Bacillus subtilis wild type and ΔymcA proteomes over an hour of heat shock at 54 °C (rows 1–307 of 615)

Bacillus subtilis wild type and a mutant lacking ymcA were grown in LB at 37 °C to exponential phase, then shifted to 54 °C and sampled before the shift and 15, 30 and 60 min after it. YmcA forms the Y-complex with YaaT and YlbF, which guides the endonuclease RNase Y to its RNA targets, including mRNAs for translation proteins and rRNA in mature ribosomes. Heat in B. subtilis induces chaperones and Clp proteases by relieving the repressors HrcA and CtsR, and the SigB general stress response.

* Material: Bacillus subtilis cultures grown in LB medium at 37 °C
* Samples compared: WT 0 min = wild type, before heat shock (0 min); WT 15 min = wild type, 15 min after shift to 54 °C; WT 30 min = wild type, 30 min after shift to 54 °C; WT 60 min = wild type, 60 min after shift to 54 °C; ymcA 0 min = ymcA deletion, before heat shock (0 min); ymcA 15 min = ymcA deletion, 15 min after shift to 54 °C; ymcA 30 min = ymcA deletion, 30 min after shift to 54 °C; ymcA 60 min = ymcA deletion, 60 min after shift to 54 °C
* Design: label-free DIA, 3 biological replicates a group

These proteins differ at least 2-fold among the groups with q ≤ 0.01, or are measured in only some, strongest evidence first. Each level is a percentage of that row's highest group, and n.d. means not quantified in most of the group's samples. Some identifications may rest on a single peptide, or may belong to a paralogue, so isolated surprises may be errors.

gene,protein id,protein,WT 0 min,WT 15 min,WT 30 min,WT 60 min,ymcA 0 min,ymcA 15 min,ymcA 30 min,ymcA 60 min
clpE,O31673,ATP-dependent Clp protease ATP-binding subunit ClpE,2,30,7,4,2,100,12,10
htpG,P46208,Chaperone protein HtpG,6,56,83,75,8,74,100,97
groES,P28599,Co-chaperonin GroES,4,77,100,76,7,54,83,76
ybyB,O31441,Uncharacterized protein YbyB,1,100,39,10,<1,19,9,4
ctc,P14194,General stress protein Ctc,9,100,83,67,6,66,72,69
mtbP,P68585,Putative type II methyltransferase M.BsuMIIP,12,75,100,22,1,2,<1,<1
yhxD,P40398,Uncharacterized oxidoreductase YhxD,8,58,100,58,2,23,37,37
yflT,P80241,General stress protein 17M,3,100,91,47,1,31,43,29
groEL,P28598,Chaperonin GroEL,8,71,79,73,12,85,100,95
mcsB,P37570,Protein-arginine kinase,4,40,37,22,10,100,60,68
gspA,P25148,General stress protein A,3,100,37,12,3,64,28,15
mcsA,P37569,Protein-arginine kinase activator protein,6,90,100,77,10,100,88,95
clpC,P37571,Negative regulator of genetic competence ClpC/MecB,11,70,71,53,11,100,85,80
ydaD,P80873,General stress protein 39,4,92,100,57,3,35,36,31
gapB,O34425,Glyceraldehyde-3-phosphate dehydrogenase 2,3,3,5,100,8,5,5,20
gsiB,P26907,Glucose starvation-inducible protein B,2,48,76,100,7,61,71,65
clpP,P80244,ATP-dependent Clp protease proteolytic subunit,12,84,96,91,14,88,100,88
ysnF,P94560,Stress response protein YsnF,2,100,68,47,n.d.,38,39,26
rpmI,P55874,Large ribosomal subunit protein bL35,4,8,8,36,88,79,100,83
yfmS,O06477,Putative sensory transducer protein YfmS,100,54,54,69,16,20,11,6
iolW,O32223,scyllo-inositol 2-dehydrogenase (NADP(+)) IolW,13,91,96,100,10,35,34,31
yktB,Q45498,UPF0637 protein YktB,8,21,30,44,35,67,93,100
ydaE,P96578,Probable D-lyxose ketol-isomerase,8,81,100,64,3,21,29,29
odhB,P16263,Dihydrolipoyllysine-residue succinyltransferase component of 2-oxoglutarate dehydrogenase complex,12,34,47,100,13,25,32,57
dhbF,P45745,Dimodular nonribosomal peptide synthase,87,31,63,37,100,28,15,5
ydaP,P96591,Putative thiamine pyrophosphate-containing protein YdaP,12,75,100,90,8,38,53,70
lutB,O07021,Lactate utilization protein B,28,47,61,100,13,19,36,36
odhA,P23129,2-oxoglutarate dehydrogenase E1 component,18,32,48,100,13,16,24,51
glvA,P54716,Maltose-6'-phosphate glucosidase,11,14,25,67,26,29,31,100
cypB,O08336,Bifunctional cytochrome P450/NADPH--P450 reductase 2,33,93,100,67,11,56,58,58
yccF,O34478,Uncharacterized protein YccF,73,55,37,16,100,70,57,28
sucD,P80865,Succinate--CoA ligase [ADP-forming] subunit alpha,19,24,40,100,22,18,21,38
ytxH,P40780,Uncharacterized protein YtxH,13,58,100,82,12,74,52,61
yfkI,O34418,Uncharacterized protein YfkI,9,85,54,100,6,50,62,50
ydhK,O05503,Uncharacterized protein YdhK,7,100,94,81,5,30,41,35
bipA,O07631,Large ribosomal subunit assembly factor BipA,62,34,24,16,100,50,37,26
yfmM,O34512,Uncharacterized ABC transporter ATP-binding protein YfmM,26,14,15,10,100,36,25,17
sat,O34764,Sulfate adenylyltransferase,17,10,48,100,6,5,24,29
nfrA1,P39605,FMN reductase (NADPH),15,37,44,24,31,89,100,100
yycR,Q45604,Glutathione-independent formaldehyde dehydrogenase,100,80,51,27,n.d.,7,6,n.d.
qcrA,P46911,Menaquinol:cytochrome c reductase iron-sulfur subunit,88,66,61,100,13,15,13,41
dltA,P39581,D-alanine--D-alanyl carrier protein ligase,51,41,32,19,100,60,53,34
ydiP,O34680,Type II methyltransferase M2.BsuMI,100,43,30,20,90,49,33,14
bglP,P40739,PTS system beta-glucoside-specific EIIBCA component,56,16,9,7,100,67,15,8
rplI,P37437,Large ribosomal subunit protein bL9,12,36,46,50,36,74,100,83
ycdF,P80869,Glucose 1-dehydrogenase 2,19,63,100,73,5,25,25,21
namA,P54550,NADPH dehydrogenase,17,100,84,39,13,51,72,24
hmoB,P38049,Heme-degrading monooxygenase HmoB,10,37,37,53,13,44,63,100
srfAA,P27206,Surfactin synthase subunit 1,22,21,29,100,20,15,13,40
rplX,P0CI78,Large ribosomal subunit protein uL24,8,16,19,27,87,100,83,69
xylA,P0CI80,Xylose isomerase,10,38,57,40,9,42,100,83
yyzH,C0H3U2,Uncharacterized membrane protein YyzH,9,100,53,48,5,44,36,38
yjcD,O31626,Putative ATP-dependent DNA helicase YjcD,80,40,24,8,100,55,21,20
lytE,P54421,Probable peptidoglycan endopeptidase LytE,13,11,32,41,37,38,61,100
yvkB,O34643,Uncharacterized HTH-type transcriptional regulator YvkB,4,49,33,100,11,18,17,14
yvgN,O32210,Glyoxal reductase,15,62,77,56,23,73,100,69
icd,P39126,Isocitrate dehydrogenase [NADP],23,37,53,100,25,22,21,29
dppE,P26906,Dipeptide-binding protein DppE,100,72,38,25,39,26,17,14
motA,P28611,Motility protein A,100,65,54,40,26,16,21,12
yhdN,P80874,Aldo-keto reductase YhdN,23,85,100,61,11,69,73,62
spoVG,P28015,Putative septation protein SpoVG,29,21,33,100,19,12,10,25
trhO,O31457,tRNA uridine(34) hydroxylase,98,37,24,18,100,46,36,26
yitJ,O06745,"Bifunctional homocysteine S-methyltransferase/5,10-methylenetetrahydrofolate reductase",53,59,75,100,7,n.d.,n.d.,15
serA,P35136,D-3-phosphoglycerate dehydrogenase,38,43,65,100,29,21,25,31
dctA,P96603,C4-dicarboxylate transport protein,25,14,12,100,7,8,8,20
yfkM,P80876,General stress protein 18,13,68,100,51,9,59,56,51
nin,P12669,DNA-entry nuclease inhibitor,40,64,67,100,15,34,59,88
yvrE,O34940,Putative sugar lactone lactonase YvrE,13,83,100,61,12,58,54,62
artP,P54535,Arginine-binding extracellular protein ArtP,75,46,30,18,100,77,47,38
yitL,O06747,Uncharacterized protein YitL,44,27,27,20,100,69,61,57
yjgD,O34681,Uncharacterized protein YjgD,8,71,100,58,11,19,30,22
wapI,Q07836,Immunity protein WapI,100,34,18,35,54,22,12,11
yorD,P68575,SPbeta prophage-derived stress response protein SCP1,96,100,79,38,11,45,35,29
menA,P39582,"1,4-dihydroxy-2-naphthoate octaprenyltransferase",47,34,12,n.d.,100,39,4,n.d.
yckB,P42400,Probable ABC transporter extracellular-binding protein YckB,33,25,25,23,100,77,81,78
yfmT,O06478,Benzaldehyde dehydrogenase YfmT,68,77,66,100,27,33,24,20
cysK,P37887,Cysteine synthase,23,32,72,100,20,24,52,67
ypjQ,P54173,Uncharacterized protein YpjQ,25,52,78,93,12,46,87,100
lutC,O32259,Lactate utilization protein C,43,41,68,100,22,26,32,49
mdh,P49814,Malate dehydrogenase,20,29,45,100,23,23,20,28
ywjC,P45863,Uncharacterized protein YwjC,35,59,12,11,6,100,17,15
buk,P54532,Probable butyrate kinase,23,31,32,100,17,27,30,63
ydaT,P96595,Uncharacterized protein YdaT,n.d.,100,88,24,5,56,35,39
sodA,P54375,Superoxide dismutase [Mn],4,19,18,19,18,43,67,100
yraA,O06006,Putative cysteine protease YraA,19,71,59,45,19,81,100,90
cadA,O32219,"Cadmium, zinc and cobalt-transporting ATPase",10,100,75,70,18,97,81,66
yjcH,O31630,Uncharacterized protein YjcH,33,57,99,100,17,30,57,62
ctaD,P24010,Cytochrome c oxidase subunit 1,100,84,62,46,28,15,16,13
pckA,P54418,Phosphoenolpyruvate carboxykinase (ATP),16,13,19,100,22,17,20,28
yutJ,O32117,NADH dehydrogenase-like protein YutJ,29,39,58,100,26,19,27,56
ydbD,P80878,Manganese catalase,n.d.,77,100,47,n.d.,16,18,19
yurQ,O32158,Uncharacterized protein YurQ,100,31,20,13,78,24,16,13
yqbC,P45919,Uncharacterized protein YqbC,100,57,59,38,14,12,12,11
qcrC,P46913,Menaquinol:cytochrome c reductase cytochrome c subunit,100,53,36,40,20,9,10,13
ytfP,Q795R8,Uncharacterized protein YtfP,52,31,31,23,100,79,58,63
ywqD,P96716,Tyrosine-protein kinase YwqD,6,24,28,100,45,44,39,38
dnaK,P17820,Chaperone protein DnaK,28,73,80,80,38,89,96,100
mreBH,P39763,Cell shape-determining protein MreBH,19,30,75,58,29,25,78,100
sigB,P06574,RNA polymerase sigma-B factor,28,100,96,67,16,84,100,75
katA,P26901,Vegetative catalase,100,48,23,17,52,49,36,21
hit,O07513,Protein hit,48,71,100,84,22,44,57,67
yqeY,P54464,Uncharacterized protein YqeY,21,33,58,65,26,53,76,100
yqiG,P54524,Probable NADH-dependent flavin oxidoreductase YqiG,27,86,99,57,23,92,100,82
mnmE,P25811,tRNA modification GTPase MnmE,25,43,37,33,82,100,90,73
tpx,P80864,Thiol peroxidase,20,71,81,97,29,75,100,87
hemAT,O07621,Heme-based aerotactic transducer HemAT,100,84,66,89,51,31,42,12
csbD,P70964,Stress response protein CsbD,6,29,47,80,4,61,100,79
yhfK,O07609,Uncharacterized sugar epimerase YhfK,25,55,74,72,25,84,100,97
yjbI,O31607,Group 2 truncated hemoglobin YjbI,19,31,30,21,11,79,71,100
fhuD,P37580,Iron(3+)-hydroxamate-binding protein FhuD,27,20,23,32,85,68,100,66
sucC,P80886,Succinate--CoA ligase [ADP-forming] subunit beta,27,24,40,100,21,20,22,33
metK,P54419,S-adenosylmethionine synthase,50,43,37,27,100,76,73,64
sdhA,P08065,Succinate dehydrogenase flavoprotein subunit,23,47,59,100,26,40,45,66
yoeB,O34841,Uncharacterized protein YoeB,45,5,18,46,12,38,49,100
ypcP,P54161,5'-3' exonuclease,73,41,13,10,100,56,27,11
yfkJ,O35016,Low molecular weight protein-tyrosine-phosphatase YfkJ,26,81,87,100,6,25,79,39
rpmJ,P20278,Large ribosomal subunit protein bL36,13,17,27,17,65,75,100,78
ypfD,P38494,Small ribosomal subunit protein bS1 homolog,35,69,97,100,29,44,58,75
mntB,O34338,Manganese transport system ATP-binding protein MntB,76,54,52,18,100,31,23,10
ltaS2,O34952,Lipoteichoic acid synthase 2,71,52,36,17,100,72,64,28
cypC,O31440,Fatty-acid peroxygenase,21,100,82,51,11,44,43,32
rsbV,P17903,Anti-sigma-B factor antagonist,29,100,92,72,17,96,92,75
hutU,P25503,Urocanate hydratase,50,36,39,19,100,49,36,26
yxiE,P42297,Universal stress protein YxiE,12,27,27,29,44,78,79,100
mcpA,P39214,Methyl-accepting chemotaxis protein McpA,100,86,76,77,58,37,37,21
speE,P70998,Polyamine aminopropyltransferase,55,37,31,27,100,69,60,54
ylbP,O34468,Uncharacterized N-acetyltransferase YlbP,25,45,53,100,13,14,25,21
yqiI,P54525,Uncharacterized protein YqiI,41,41,74,100,9,17,32,59
sdhB,P08066,Succinate dehydrogenase iron-sulfur subunit,23,55,53,76,25,45,64,100
yjbC,O31601,Putative acetyltransferase YjbC,25,78,94,60,14,77,100,78
ydaG,P80238,General stress protein 26,11,100,95,61,n.d.,54,45,57
salA,P50863,Iron-sulfur cluster carrier protein,24,89,85,92,34,63,78,100
purE,P12044,N5-carboxyaminoimidazole ribonucleotide mutase,31,55,64,76,12,33,53,100
yxbG,P46331,Uncharacterized oxidoreductase YxbG,14,96,100,86,17,23,40,56
cysC,O34577,Probable adenylyl-sulfate kinase,41,40,87,100,14,7,11,12
bacD,P39641,Alanine--anticapsin ligase,7,23,44,100,n.d.,49,23,28
ykvY,O31689,Putative dipeptidase YkvY,27,41,58,53,61,85,84,100
ald,Q08352,Alanine dehydrogenase,31,26,42,100,30,27,32,53
yfmQ,O06475,Uncharacterized protein YfmQ,100,27,18,14,42,33,14,12
fabI,P54616,Enoyl-[acyl-carrier-protein] reductase [NADH] FabI,24,23,28,39,100,84,70,69
rsbW,P17904,Serine-protein kinase RsbW,38,97,91,64,20,81,91,100
yjlB,O34612,Uncharacterized protein YjlB,100,21,21,11,n.d.,10,11,n.d.
malS,O34389,NAD-dependent malic enzyme 3,10,100,97,80,13,22,18,20
yhdF,O07575,Uncharacterized oxidoreductase YhdF,n.d.,60,100,76,5,20,24,45
srfAB,Q04747,Surfactin synthase subunit 2,50,33,37,100,46,27,23,54
iolH,P42418,Protein IolH,100,35,18,27,65,58,27,16
wprA,P54423,Cell wall-associated protease,83,62,57,100,39,26,26,16
sufA,O32113,Uncharacterized protein SufA,32,34,26,19,28,73,100,85
yjoB,O34703,Uncharacterized ATPase YjoB,77,66,40,20,100,71,48,28
ydjP,O34592,AB hydrolase superfamily protein YdjP,n.d.,9,31,30,97,67,100,61
fabHB,O07600,Beta-ketoacyl-[acyl-carrier-protein] synthase III 2,100,46,42,23,22,27,22,18
speH,O34426,S-adenosylmethionine decarboxylase proenzyme,99,79,n.d.,26,70,100,14,59
gpsB,P0CI74,Cell cycle protein GpsB,17,14,28,68,13,44,50,100
yjgC,O34720,Probable oxidoreductase YjgC,19,87,100,72,7,23,33,43
flgK,P39810,Flagellar hook-associated protein 1,100,n.d.,n.d.,36,12,n.d.,n.d.,6
galT,P39575,Galactose-1-phosphate uridylyltransferase,28,55,70,100,20,47,53,57
iolS,P46336,Aldo-keto reductase IolS,40,83,95,100,30,68,69,64
acoB,O34591,"Acetoin:2,6-dichlorophenolindophenol oxidoreductase subunit beta",100,57,41,20,38,15,11,14
rnmV,P37547,Ribonuclease M5,68,19,28,n.d.,100,32,18,15
rocA,P39634,1-pyrroline-5-carboxylate dehydrogenase,98,29,23,42,100,45,27,18
citB,P09339,Aconitate hydratase A,27,38,61,100,38,32,35,40
dhbE,P40871,"2,3-dihydroxybenzoate-AMP ligase",87,40,99,86,100,23,18,21
yobO,O34433,Putative phage-related protein YobO,100,59,54,45,16,29,16,12
rpmE2,O34967,Large ribosomal subunit protein bL31B,12,49,100,57,9,43,24,28
yonI,O31949,SPbeta prophage-derived uncharacterized protein YonI,38,78,100,67,16,52,49,62
ydjG,O34434,Uncharacterized protein YdjG,100,25,18,15,53,40,18,18
sigD,P10726,RNA polymerase sigma-D factor,37,52,61,100,18,27,35,42
yfmL,O34750,Probable ATP-dependent RNA helicase YfmL,48,41,31,33,100,71,65,51
recQ,O34748,ATP-dependent DNA helicase RecQ,99,n.d.,30,22,100,41,27,14
opuCA,O34992,Glycine betaine/carnitine/choline transport ATP-binding protein OpuCA,42,58,100,37,20,22,44,29
cspR,O31590,Putative tRNA (cytidine(34)-2'-O)-methyltransferase,17,29,38,55,61,72,90,100
srtD,P54603,Sortase D,100,n.d.,n.d.,71,8,n.d.,18,13
ywzC,O32280,UPF0741 protein YwzC,11,31,39,66,67,70,100,80
dps,P80879,General stress protein 20U,9,72,100,84,29,86,68,65
ywcH,P39606,Uncharacterized protein YwcH,26,65,64,39,25,72,100,67
pfyP,O34627,Blue-light photoreceptor,12,7,22,12,55,100,48,55
ysfB,P94536,Uncharacterized protein YsfB,81,71,89,100,9,69,94,79
mccA,O05393,O-acetylserine dependent cystathionine beta-synthase,n.d.,13,66,39,14,13,100,59
yfmK,O34536,Uncharacterized N-acetyltransferase YfmK,100,59,61,n.d.,45,39,14,24
atpG,P37810,ATP synthase gamma chain,31,34,37,33,100,80,64,57
deoR,P39140,Deoxyribonucleoside regulator,11,n.d.,29,49,69,100,65,63
pksJ,P40806,Polyketide synthase PksJ,35,81,100,22,n.d.,n.d.,n.d.,10
yhcT,P54604,Uncharacterized RNA pseudouridine synthase YhcT,55,17,32,n.d.,100,33,26,n.d.
rlmN,O34617,Probable dual-specificity RNA methyltransferase RlmN,54,26,27,24,100,40,30,34
ykfA,O34851,Probable murein peptide carboxypeptidase,100,69,54,30,15,n.d.,16,n.d.
purL,P12042,Phosphoribosylformylglycinamidine synthase subunit PurL,86,57,71,100,27,20,29,52
yvgJ,O32206,Lipoteichoic acid synthase-like YvgJ,100,85,48,16,36,41,18,13
feuA,P40409,Iron-uptake system-binding protein,54,31,45,100,49,31,24,33
paiA,P21340,Spermidine/spermine N(1)-acetyltransferase,19,66,85,87,10,62,100,73
ymzA,O31798,Uncharacterized protein YmzA,n.d.,n.d.,37,12,43,51,49,100
rbsK,P36945,Ribokinase,23,42,36,88,37,100,87,87
yvyD,P28368,Ribosome hibernation promotion factor,37,46,62,100,23,33,37,60
fliY,P24073,Flagellar motor switch phosphatase FliY,100,80,77,98,38,31,27,27
ypiB,P54390,UPF0302 protein YpiB,13,36,53,100,24,58,51,55
yqiS,P54530,Probable phosphate butyryltransferase,29,18,32,100,55,42,42,71
hrcA,P25499,Heat-inducible transcription repressor HrcA,27,76,52,48,29,100,76,86
gbsA,P71016,Betaine aldehyde dehydrogenase,100,54,45,n.d.,35,49,8,n.d.
fliD,P39738,Flagellar hook-associated protein 2,100,51,45,62,51,34,20,15
metE,P80877,5-methyltetrahydropteroyltriglutamate--homocysteine methyltransferase,48,41,65,100,30,16,23,28
hpr,P11065,DNA-binding transcriptional repressor ScoC,76,39,60,100,19,18,20,24
rpsQ,P12874,Small ribosomal subunit protein uS17,33,29,26,31,100,79,71,56
srfAC,Q08787,Surfactin synthase subunit 3,32,32,35,100,24,23,23,56
yfjO,O31545,Uncharacterized RNA methyltransferase YfjO,40,35,29,27,100,63,47,42
ykoM,O34949,Uncharacterized HTH-type transcriptional regulator YkoM,10,12,48,100,27,11,14,45
mtrB,P19466,Transcription attenuation protein MtrB,20,26,27,40,68,57,100,67
yorG,O31907,SPbeta prophage-derived uncharacterized protein YorG,35,29,33,21,100,62,56,44
rpsD,P21466,Small ribosomal subunit protein uS4,23,39,40,42,100,83,77,59
ypuD,P17616,Uncharacterized protein YpuD,12,37,41,39,11,38,100,66
mtnK,O31663,Methylthioribose kinase,100,58,70,81,87,37,20,29
gltA,P39812,Glutamate synthase [NADPH] large chain,100,77,58,77,54,40,24,30
yrhP,O05406,Uncharacterized membrane protein YrhP,13,44,64,66,27,58,100,71
fliF,P23447,Flagellar M-ring protein,100,62,59,93,63,36,25,24
trxA,P14949,Thioredoxin,20,62,62,20,24,78,100,49
yesE,O31511,Uncharacterized protein YesE,44,79,100,27,11,71,62,27
htrA,O34358,Serine protease Do-like HtrA,24,63,82,73,31,100,84,85
yoeA,O34474,Probable multidrug resistance protein YoeA,9,n.d.,13,84,52,100,51,n.d.
yvyF,P39807,Uncharacterized protein YvyF,84,80,44,100,17,21,20,24
pit,O34436,Probable low-affinity inorganic phosphate transporter,n.d.,n.d.,n.d.,12,97,65,76,100
ypkP,P54174,Uncharacterized protein YpkP,100,57,44,12,30,39,15,n.d.
yueD,O32099,Benzil reductase ((S)-benzoin forming),33,17,32,54,38,47,100,80
rpsK,P04969,Small ribosomal subunit protein uS11,27,23,28,28,100,83,67,63
cotW,Q08310,Spore coat protein W,100,86,90,47,n.d.,13,n.d.,25
ykuP,O34589,Probable flavodoxin 2,100,29,60,44,60,20,24,17
yojK,O31853,Uncharacterized UDP-glucosyltransferase YojK,14,58,100,62,39,85,96,97
drm,P46353,Phosphopentomutase,37,44,54,48,38,64,96,100
ybfN,O31454,Uncharacterized protein YbfN,100,44,n.d.,38,59,48,28,15
rpsP,P21474,Small ribosomal subunit protein bS16,49,32,37,31,100,87,78,69
ytsJ,O34962,Bifunctional malic/malolactic enzyme,41,43,37,35,95,100,75,64
yjoA,O34334,Uncharacterized protein YjoA,22,98,90,100,21,70,74,80
ltaS1,Q797B3,Lipoteichoic acid synthase 1,51,83,50,24,81,100,87,43
dapA,Q04796,4-hydroxy-tetrahydrodipicolinate synthase,34,34,17,22,92,100,50,60
gmuD,O05508,6-phospho-beta-glucosidase GmuD,32,100,66,75,26,98,54,72
ndk,P31103,Nucleoside diphosphate kinase,42,39,47,100,24,27,35,37
pyrG,P13242,CTP synthase,74,50,34,35,100,68,59,46
ybfF,O31446,Uncharacterized protein YbfF,89,100,53,27,74,68,36,29
ylqG,O31745,Uncharacterized protein YlqG,100,30,52,63,76,35,38,12
citZ,P39120,Citrate synthase 2,32,30,36,100,42,38,31,31
nagB,O35000,Glucosamine-6-phosphate deaminase 1,47,68,88,79,19,47,81,100
hutI,P42084,Imidazolonepropionase,100,61,55,25,90,66,67,46
yobI,O34784,Uncharacterized membrane protein YobI,100,58,41,50,41,39,29,23
ilvK,P39576,Branched-chain-amino-acid aminotransferase 2,82,23,33,31,100,43,24,21
xkdN,P54333,Phage-like element PBSX protein XkdN,14,37,28,44,62,58,64,100
hxlR,P42406,HTH-type transcriptional activator HxlR,50,100,52,13,n.d.,100,40,31
yrrT,O32029,Uncharacterized methyltransferase YrrT,n.d.,n.d.,59,26,n.d.,13,100,54
mcpC,P54576,Methyl-accepting chemotaxis protein McpC,85,59,55,100,38,37,33,26
ggaB,P46918,Minor teichoic acid biosynthesis protein GgaB,100,31,18,16,43,19,n.d.,n.d.
cotE,P14016,Spore coat protein E,49,40,25,19,100,89,67,73
vmlR,P39115,Ribosome protection protein VmlR,22,26,26,23,44,57,86,100
ysnA,P94558,dITP/XTP pyrophosphatase,39,58,92,100,23,44,59,75
cheV,P37599,Chemotaxis protein CheV,100,71,58,69,38,23,32,24
yfhI,O31577,Uncharacterized MFS-type transporter YfhI,15,n.d.,n.d.,n.d.,100,40,n.d.,n.d.
punA,P46354,Purine nucleoside phosphorylase 1,37,60,80,58,50,77,94,100
ybaR,P55189,Putative sulfate transporter YbaR,100,52,51,13,96,48,47,18
putC,P94391,1-pyrroline-5-carboxylate dehydrogenase 2,86,50,34,42,100,72,49,35
acsA,P39062,Acetyl-coenzyme A synthetase,100,77,67,85,73,53,39,30
ythP,O34977,Uncharacterized ABC transporter ATP-binding protein YthP,29,23,23,54,100,59,81,52
yugJ,O05239,Probable NADH-dependent butanol dehydrogenase 1,36,85,90,76,35,87,86,100
xylB,P39211,Xylulose kinase,45,56,69,83,13,54,94,100
obg,P20964,GTPase Obg,93,52,46,34,100,47,38,32
yukJ,C0SPB1,Uncharacterized protein YukJ,100,59,33,45,21,16,16,17
rpmB,P37807,Large ribosomal subunit protein bL28,46,50,35,28,95,93,100,79
ywrF,O05220,Uncharacterized protein YwrF,36,80,100,90,19,52,75,79
rpsE,P21467,Small ribosomal subunit protein uS5,39,33,33,33,100,70,62,47
ytzE,O32067,Uncharacterized HTH-type transcriptional regulator YtzE,n.d.,72,50,52,13,100,74,58
yhdX,O07593,Uncharacterized protein YhdX,n.d.,n.d.,n.d.,15,n.d.,13,36,100
flhP,P39753,Flagellar hook-basal body complex protein FlhP,100,n.d.,64,31,39,28,31,14
yisK,O06724,Oxaloacetate tautomerase YisK,61,46,76,100,21,27,32,35
treP,P39794,PTS system trehalose-specific EIIBC component,27,46,47,48,45,75,84,100
purH,P12048,Bifunctional purine biosynthesis protein PurH,42,40,51,100,29,26,33,60
hutH,P10944,Histidine ammonia-lyase,69,49,32,27,99,100,72,49
mta,P71039,HTH-type transcriptional activator mta,100,38,91,58,51,n.d.,14,30
trmB,O34522,tRNA (guanine-N(7)-)-methyltransferase,36,31,41,42,78,64,91,100
murAA,P70965,UDP-N-acetylglucosamine 1-carboxyvinyltransferase 1,38,61,47,32,99,100,85,65
purT,P39771,Formate-dependent phosphoribosylglycinamide formyltransferase,70,66,79,100,27,37,36,45
ptsH,P08877,Phosphocarrier protein HPr,23,19,16,27,68,62,67,100
menC,O34514,o-succinylbenzoate synthase,28,71,95,65,28,59,71,100
purF,P00497,Amidophosphoribosyltransferase,38,51,63,100,15,21,23,29
rbsB,P36949,Ribose import binding protein RbsB,21,48,44,84,35,87,68,100
dltD,P39578,Protein DltD,64,47,40,28,100,53,42,30
yqkF,P54569,Uncharacterized oxidoreductase YqkF,30,64,100,73,26,37,46,57
yocH,O34669,Cell wall-binding protein YocH,21,58,50,17,26,24,100,34
yfmJ,O34812,Putative NADP-dependent oxidoreductase YfmJ,50,72,100,93,28,66,99,89
tagT,Q7WY78,Polyisoprenyl-teichoic acid--peptidoglycan teichoic acid transferase TagT,76,97,81,30,89,87,100,26
yaaT,P37541,Stage 0 sporulation protein YaaT,48,33,38,34,100,71,32,30
ndoAI,P96621,Antitoxin EndoAI,100,39,40,49,18,17,25,14
purQ,P12041,Phosphoribosylformylglycinamidine synthase subunit PurQ,100,41,39,72,n.d.,n.d.,n.d.,21
khpB,Q01620,RNA-binding protein KhpB,100,75,41,22,43,35,23,19
gamA,O31458,Glucosamine-6-phosphate deaminase 2,44,82,100,88,23,70,77,80
ktrA,O32080,Ktr system potassium uptake protein A,100,48,18,n.d.,25,40,20,12
fatR,O08335,HTH-type transcriptional repressor FatR,87,100,78,66,16,32,47,33
argH,O34858,Argininosuccinate lyase,56,40,27,25,100,78,47,44
yvrC,O34805,Uncharacterized ABC transporter substrate-binding lipoprotein YvrC,100,59,30,41,38,25,30,16
rpe,O34557,Ribulose-phosphate 3-epimerase,39,46,69,100,26,29,39,60
ycdG,O34364,"Probable oligo-1,6-glucosidase 2",14,100,79,27,n.d.,54,22,20
yqgS,P54496,Lipoteichoic acid synthase-like YqgS,54,92,100,91,23,39,70,25
dus2,O31546,Probable tRNA-dihydrouridine synthase 2,96,55,51,30,100,83,52,54
ctsR,P37568,Transcriptional regulator CtsR,n.d.,100,28,14,14,93,24,25
sinR,P06533,HTH-type transcriptional regulator SinR,29,48,58,100,18,41,68,77
comEB,P32393,ComE operon protein 2,22,25,18,22,100,41,60,62
gabD,P94428,Succinate-semialdehyde dehydrogenase [NADP(+)],39,84,78,62,31,72,100,78
motB,P28612,Motility protein B,100,82,69,59,41,27,20,44
htrB,Q9R9I1,Serine protease Do-like HtrB,31,42,52,51,72,100,99,92
ywlG,P39157,UPF0340 protein YwlG,18,43,38,47,26,61,69,100
yneT,Q45065,Uncharacterized protein YneT,n.d.,5,18,46,35,62,100,70
rplE,P12877,Large ribosomal subunit protein uL5,84,66,58,43,100,74,56,50
ganS,O07009,Galactooligosaccharide-binding protein,27,91,57,100,29,79,63,87
flgG,P23446,Flagellar basal-body rod protein FlgG,91,63,100,98,62,34,37,41

In both strains, chaperones and Clp protease components such as GroEL, GroES, HtpG, ClpC, ClpP, McsA and McsB are low before the shift and rise after it, as do SigB-dependent general stress proteins such as Ctc, GspA and YflT. Several of these general stress proteins reach lower levels in the ymcA mutant than in the wild type, while ribosomal protein bL35 stays higher in the mutant at every time point. Only one deletion strain was compared with the wild type, so some differences may reflect strain background and not the loss of YmcA.